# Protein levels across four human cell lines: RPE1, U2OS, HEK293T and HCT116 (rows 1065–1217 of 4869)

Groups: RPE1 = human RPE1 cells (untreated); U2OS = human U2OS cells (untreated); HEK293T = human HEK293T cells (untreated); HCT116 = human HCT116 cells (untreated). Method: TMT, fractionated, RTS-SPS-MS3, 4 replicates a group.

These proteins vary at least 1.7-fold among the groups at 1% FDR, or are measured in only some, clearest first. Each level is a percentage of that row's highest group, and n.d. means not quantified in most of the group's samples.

| gene | accession | name | RPE1 | U2OS | HEK293T | HCT116 |
| --- | --- | --- | --- | --- | --- | --- |
| DCTD | P32321 | Deoxycytidylate deaminase | 100 | 53 | 18 | 47 |
| PXN | P49023 | Paxillin | 95 | 62 | 19 | 100 |
| MLLT3 | P42568 | Protein AF-9 | 22 | 19 | 100 | 17 |
| PANX1 | Q96RD7 | Pannexin-1 | 32 | 100 | 18 | 48 |
| MAP1LC3B2 | A6NCE7 | Microtubule-associated protein 1 light chain 3 beta 2 | 100 | 52 | 45 | 20 |
| QKI | Q96PU8 | KH domain-containing RNA-binding protein QKI | 82 | 80 | 100 | 21 |
| FMNL2 | Q96PY5 | Formin-like protein 2 | 100 | 20 | 33 | 34 |
| FAH | P16930 | Fumarylacetoacetase | 100 | 65 | 41 | 12 |
| MAP4K2 | Q12851 | Mitogen-activated protein kinase kinase kinase kinase 2 | 51 | 99 | 21 | 100 |
| ABR | Q12979 | Active breakpoint cluster region-related protein | 100 | 27 | 23 | 43 |
| PCMTD2 | Q9NV79 | Protein-L-isoaspartate O-methyltransferase domain-containing protein 2 | 54 | 18 | 85 | 100 |
| KCTD15 | Q96SI1 | BTB/POZ domain-containing protein KCTD15 | 14 | 69 | 100 | 29 |
| SAMD4A | Q9UPU9 | Protein Smaug homolog 1 | 42 | 100 | 18 | 22 |
| GALNT1 | Q10472 | Polypeptide N-acetylgalactosaminyltransferase 1 | 100 | 19 | 35 | 34 |
| LAMA5 | O15230 | Laminin subunit alpha-5 | 16 | 100 | 25 | 26 |
| CPNE7 | Q9UBL6 | Copine-7 | 82 | 17 | 21 | 100 |
| PVR | P15151 | Poliovirus receptor | 100 | 40 | 17 | 26 |
| BIN1 | O00499 | Myc box-dependent-interacting protein 1 | 100 | 70 | 23 | 36 |
| FKBP9 | O95302 | Peptidyl-prolyl cis-trans isomerase FKBP9 | 100 | 46 | 20 | 38 |
| BIN3 | Q9NQY0 | Bridging integrator 3 | 100 | 55 | 16 | 74 |
| JAG2 | Q9Y219 | Protein jagged-2 | 9 | 10 | 17 | 100 |
| AGAP3 | Q96P47 | Arf-GAP with GTPase, ANK repeat and PH domain-containing protein 3 | 54 | 19 | 100 | 88 |
| PHF8 | Q9UPP1 | Histone lysine demethylase PHF8 | 23 | 37 | 100 | 48 |
| PPFIBP2 | Q8ND30 | Liprin-beta-2 | 11 | 100 | 61 | 41 |
| DHRSX | Q8N5I4 | Polyprenol dehydrogenase | 100 | 17 | 29 | 20 |
| PLIN3 | O60664 | Perilipin-3 | 86 | 78 | 24 | 100 |
| RBMS2 | Q15434 | RNA-binding motif, single-stranded-interacting protein 2 | 88 | 100 | 21 | 31 |
| TRIM56 | Q9BRZ2 | E3 ubiquitin-protein ligase TRIM56 | 100 | 86 | 22 | 62 |
| CLCC1 | Q96S66 | Chloride channel CLIC-like protein 1 | 99 | 68 | 100 | 24 |
| TAP2 | X5CMH5 | Antigen peptide transporter 2 | 96 | 100 | 24 | 75 |
| CLIC3 | O95833 | Chloride intracellular channel protein 3 | 15 | 95 | 14 | 100 |
| SMPDL3B | Q92485 | Acid sphingomyelinase-like phosphodiesterase 3b | 21 | 60 | 100 | 91 |
| DKK1 | O94907 | Dickkopf-related protein 1 | 71 | 24 | 12 | 100 |
| SERPINH1 | P50454 | Serpin H1 | 74 | 100 | 21 | 32 |
| PLS3 | P13797 | Plastin-3 | 94 | 25 | 100 | 25 |
| PRKG1 | Q13976 | cGMP-dependent protein kinase 1 | 15 | 45 | 100 | 19 |
| NOVA1 | P51513 | RNA-binding protein Nova-1 | 46 | 100 | 85 | 18 |
| PRKCA | P17252 | Protein kinase C alpha type | 100 | 85 | 29 | 26 |
| NTAQ1 | Q96HA8 | Protein N-terminal glutamine amidohydrolase | 41 | 100 | 20 | 53 |
| BDH2 | Q9BUT1 | Dehydrogenase/reductase SDR family member 6 | 97 | 48 | 100 | 18 |
| PKIA | P61925 | cAMP-dependent protein kinase inhibitor alpha | 100 | 22 | 40 | 10 |
| NFIB | O00712 | Nuclear factor 1 B-type | 99 | 100 | 25 | 21 |
| RAI14 | Q9P0K7 | Ankycorbin | 100 | 45 | 25 | 29 |
| SESN3 | P58005 | Sestrin-3 | 19 | 100 | 88 | 17 |
| CDK5 | Q00535 | Cyclin-dependent kinase 5 | 56 | 20 | 100 | 45 |
| CCDC71L | Q8N9Z2 | Coiled-coil domain-containing protein 71L | 94 | 17 | 54 | 100 |
| SATB2 | Q9UPW6 | DNA-binding protein SATB2 | 17 | 19 | 100 | 18 |
| MAP4K5 | Q9Y4K4 | Mitogen-activated protein kinase kinase kinase kinase 5 | 100 | 49 | 37 | 25 |
| FERMT2 | Q96AC1 | Fermitin family homolog 2 | 97 | 100 | 44 | 26 |
| CYB5B | O43169 | Cytochrome b5 type B | 24 | 27 | 22 | 100 |
| CADM4 | Q8NFZ8 | Cell adhesion molecule 4 | 21 | 100 | 20 | 40 |
| EMB | Q6PCB8 | Embigin | 100 | 77 | 47 | 22 |
| NDRG1 | Q92597 | Protein NDRG1 | 18 | 100 | 51 | 81 |
| ARHGEF39 | Q8N4T4 | Rho guanine nucleotide exchange factor 39 | 17 | 77 | 100 | 83 |
| TAX1BP3 | O14907 | Tax1-binding protein 3 | 100 | 31 | 13 | 19 |
| GFUS | Q13630 | GDP-L-fucose synthase | 61 | 100 | 25 | 66 |
| FUT8 | Q9BYC5 | Alpha-(1,6)-fucosyltransferase | 100 | 62 | 23 | 25 |
| IKBIP | Q70UQ0 | Inhibitor of nuclear factor kappa-B kinase-interacting protein | 100 | 81 | 31 | 24 |
| PJA1 | Q8NG27 | E3 ubiquitin-protein ligase Praja-1 | 33 | 67 | 100 | 16 |
| PRKD3 | O94806 | Serine/threonine-protein kinase D3 | 64 | 73 | 100 | 15 |
| RND3 | P61587 | Rho-related GTP-binding protein RhoE | 100 | 66 | 32 | 18 |
| DIP2C | Q9Y2E4 | Disco-interacting protein 2 homolog C | 100 | 19 | 37 | 49 |
| PIK3C2B | O00750 | Phosphatidylinositol 4-phosphate 3-kinase C2 domain-containing subunit beta | 18 | 72 | 100 | 93 |
| PTPRJ | Q12913 | Receptor-type tyrosine-protein phosphatase eta | 100 | 38 | 21 | 23 |
| NAXD | Q8IW45 | ATP-dependent (S)-NAD(P)H-hydrate dehydratase | 100 | 53 | 17 | 43 |
| ARPC1B | O15143 | Actin-related protein 2/3 complex subunit 1B | 100 | 56 | 21 | 54 |
| SCRN3 | Q0VDG4 | Secernin-3 | 78 | 47 | 100 | 16 |
| EML3 | Q32P44 | Echinoderm microtubule-associated protein-like 3 | 100 | 69 | 24 | 93 |
| FASTKD1 | Q53R41 | FAST kinase domain-containing protein 1, mitochondrial | 24 | 72 | 100 | 89 |
| OSBPL5 | Q9H0X9 | Oxysterol-binding protein-related protein 5 | 56 | 100 | 21 | 63 |
| EML1 | O00423 | Echinoderm microtubule-associated protein-like 1 | 100 | 22 | 67 | 31 |
| SCML2 | Q9UQR0 | Sex comb on midleg-like protein 2 | 21 | 19 | 100 | 24 |
| MYO1E | Q12965 | Unconventional myosin-Ie | 100 | 23 | 30 | 43 |
| NAGK | Q9UJ70 | N-acetyl-D-glucosamine kinase | 100 | 84 | 30 | 25 |
| B3GLCT | Q6Y288 | Beta-1,3-glucosyltransferase | 100 | 59 | 55 | 25 |
| CHORDC1 | Q9UHD1 | Cysteine and histidine-rich domain-containing protein 1 | 25 | 83 | 69 | 100 |
| MNS1 | Q8NEH6 | Meiosis-specific nuclear structural protein 1 | 100 | 66 | 34 | 20 |
| ELAVL2 | Q12926 | ELAV-like protein 2 | 20 | 90 | 100 | 25 |
| CD99L2 | Q8TCZ2 | CD99 antigen-like protein 2 | 100 | 39 | 64 | 19 |
| SOCS6 | O14544 | Suppressor of cytokine signaling 6 | 58 | 19 | 18 | 100 |
| AKAP5 | P24588 | A-kinase anchor protein 5 | 47 | 100 | 74 | 11 |
| CYTH3 | O43739 | Cytohesin-3 | 56 | 100 | 18 | 29 |
| DOP1B | Q9Y3R5 | Protein DOP1B | 100 | 20 | 36 | 33 |
| EPHA5 | P54756 | Ephrin type-A receptor 5 | 100 | 31 | 25 | 20 |
| UACA | Q9BZF9 | Uveal autoantigen with coiled-coil domains and ankyrin repeats | 100 | 29 | 26 | 35 |
| TNFRSF10A | O00220 | Tumor necrosis factor receptor superfamily member 10A | 14 | 16 | 19 | 100 |
| BMPR2 | Q13873 | Bone morphogenetic protein receptor type-2 | 100 | 63 | 33 | 16 |
| SRGAP1 | Q7Z6B7 | SLIT-ROBO Rho GTPase-activating protein 1 | 100 | 33 | 26 | 65 |
| MYL12B | O14950 | Myosin regulatory light chain 12B | 100 | 57 | 19 | 26 |
| GLT8D1 | Q68CQ7 | Glycosyltransferase 8 domain-containing protein 1 | 100 | 26 | 37 | 25 |
| ZBTB33 | Q86T24 | Transcriptional regulator Kaiso | 29 | 22 | 100 | 31 |
| ERLIN1 | O75477 | Erlin-1 | 100 | 57 | 26 | 56 |
| TGIF1 | Q15583 | Homeobox protein TGIF1 | 43 | 56 | 17 | 100 |
| SERPINB1 | P30740 | Leukocyte elastase inhibitor | 24 | 32 | 30 | 100 |
| CCPG1 | Q9ULG6 | Cell cycle progression protein 1 | 100 | 30 | 18 | 18 |
| CBX2 | Q14781 | Chromobox protein homolog 2 | 19 | 66 | 100 | 44 |
| TDRKH | Q9Y2W6 | Tudor and KH domain-containing protein | 21 | 29 | 100 | 23 |
| GSTZ1 | O43708 | Maleylacetoacetate isomerase | 23 | 100 | 45 | 28 |
| NEDD4 | P46934 | E3 ubiquitin-protein ligase NEDD4 | 100 | 78 | 25 | 35 |
| HMGCS1 | Q01581 | Hydroxymethylglutaryl-CoA synthase, cytoplasmic | 24 | 100 | 47 | 35 |
| SEC24D | O94855 | Protein transport protein Sec24D | 100 | 26 | 24 | 23 |
| FAM171A1 | Q5VUB5 | Protein FAM171A1 | 100 | 88 | 32 | 24 |
| SOX9 | P48436 | Transcription factor SOX-9 | 60 | 100 | 20 | 93 |
| CAPNS1 | P04632 | Calpain small subunit 1 | 100 | 64 | 18 | 69 |
| PAM | P19021 | Peptidyl-glycine alpha-amidating monooxygenase | 64 | 100 | 22 | 79 |
| APBB1 | O00213 | Amyloid beta precursor protein binding family B member 1 | 60 | 73 | 100 | 22 |
| PPFIBP1 | Q86W92 | Liprin-beta-1 | 81 | 61 | 27 | 100 |
| KIF1A | Q12756 | Kinesin-like protein KIF1A | 25 | 26 | 100 | 23 |
| CLIC1 | O00299 | Chloride intracellular channel protein 1 | 82 | 100 | 21 | 61 |
| SLC25A13 | Q9UJS0 | Electrogenic aspartate/glutamate antiporter SLC25A13, mitochondrial | 43 | 76 | 100 | 25 |
| TREX1 | Q9NSU2 | Three-prime repair exonuclease 1 | 100 | 71 | 19 | 60 |
| HGSNAT | Q68CP4 | Heparan-alpha-glucosaminide N-acetyltransferase | 100 | 19 | 59 | 22 |
| CARD10 | Q9BWT7 | Caspase recruitment domain-containing protein 10 | 100 | 91 | 21 | 51 |
| ACSL4 | O60488 | Long-chain-fatty-acid--CoA ligase 4 | 100 | 24 | 25 | 46 |
| DLGAP4 | Q9Y2H0 | Disks large-associated protein 4 | 87 | 100 | 27 | 48 |
| ANKRD13A | Q8IZ07 | Ankyrin repeat domain-containing protein 13A | 100 | 22 | 32 | 22 |
| OTUD5 | Q96G74 | OTU domain-containing protein 5 | 31 | 45 | 100 | 20 |
| ABCB5 | Q2M3G0 | ATP-binding cassette sub-family B member 5 | 18 | 100 | 57 | 28 |
| PLEKHG3 | A1L390 | Pleckstrin homology domain-containing family G member 3 | 39 | 100 | 26 | 48 |
| PRNP | P04156 | Major prion protein | 48 | 100 | 19 | 47 |
| HEATR3 | Q7Z4Q2 | HEAT repeat-containing protein 3 | 31 | 16 | 100 | 40 |
| PLCB3 | Q01970 | 1-phosphatidylinositol 4,5-bisphosphate phosphodiesterase beta-3 | 80 | 47 | 27 | 100 |
| CHPF2 | Q9P2E5 | Chondroitin sulfate glucuronyltransferase | 100 | 23 | 50 | 35 |
| PARP10 | Q53GL7 | Protein mono-ADP-ribosyltransferase PARP10 | 28 | 100 | 14 | 15 |
| PTPN12 | Q05209 | Tyrosine-protein phosphatase non-receptor type 12 | 100 | 91 | 28 | 59 |
| P4HA2 | O15460 | Prolyl 4-hydroxylase subunit alpha-2 | 69 | 100 | 19 | 20 |
| PEA15 | Q15121 | Astrocytic phosphoprotein PEA-15 | 81 | 100 | 25 | 21 |
| GALNT7 | Q86SF2 | N-acetylgalactosaminyltransferase 7 | 100 | 49 | 26 | 33 |
| LAMC1 | P11047 | Laminin subunit gamma-1 | 100 | 54 | 25 | 28 |
| NEDD4L | Q96PU5 | E3 ubiquitin-protein ligase NEDD4-like | 100 | 52 | 23 | 40 |
| ARHGEF10 | O15013 | Rho guanine nucleotide exchange factor 10 | 100 | 40 | 26 | 75 |
| MACF1 | H3BQK9 | Microtubule-actin cross-linking factor 1, isoforms 1/2/3/5 | 100 | 50 | 27 | 35 |
| NF2 | P35240 | Merlin | 58 | 100 | 28 | 28 |
| ISOC1 | Q96CN7 | Isochorismatase domain-containing protein 1 | 24 | 64 | 100 | 91 |
| MTCL2 | O94964 | Microtubule cross-linking factor 2 | 100 | 44 | 25 | 39 |
| ATG2B | Q96BY7 | Autophagy-related protein 2 homolog B | 90 | 36 | 100 | 25 |
| RAP1GAP2 | Q684P5 | Rap1 GTPase-activating protein 2 | 14 | 100 | 22 | 66 |
| SHPRH | Q149N8 | E3 ubiquitin-protein ligase SHPRH | 24 | 53 | 100 | 27 |
| GCLC | P48506 | Glutamate--cysteine ligase catalytic subunit | 27 | 76 | 48 | 100 |
| TTC39C | Q8N584 | Tetratricopeptide repeat protein 39C | 100 | 26 | 93 | 56 |
| NUDT12 | Q9BQG2 | NAD-capped RNA hydrolase NUDT12 | 50 | 25 | 100 | 79 |
| OPHN1 | O60890 | Oligophrenin-1 | 100 | 72 | 34 | 26 |
| ARPC1A | Q92747 | Actin-related protein 2/3 complex subunit 1A | 100 | 47 | 65 | 24 |
| GMNN | O75496 | Geminin | 18 | 22 | 100 | 37 |
| NIPSNAP3A | Q9UFN0 | Protein NipSnap homolog 3A | 100 | 52 | 86 | 24 |
| RAB24 | Q969Q5 | Ras-related protein Rab-24 | 72 | 53 | 100 | 22 |
| SLC44A2 | Q8IWA5 | Choline transporter-like protein 2 | 100 | 24 | 36 | 98 |
| PTPRU | Q92729 | Receptor-type tyrosine-protein phosphatase U | 19 | 56 | 90 | 100 |
| HOOK3 | Q86VS8 | Protein Hook homolog 3 | 100 | 45 | 39 | 24 |
| AAK1 | A0A096LP25 | AP2-associated protein kinase 1 | 100 | 95 | 36 | 22 |
| LARP4B | Q92615 | La-related protein 4B | 84 | 24 | 92 | 100 |
| FKBP4 | Q02790 | Peptidyl-prolyl cis-trans isomerase FKBP4 | 28 | 100 | 69 | 82 |
| PLA2G4A | P47712 | Cytosolic phospholipase A2 | 63 | 25 | 100 | 62 |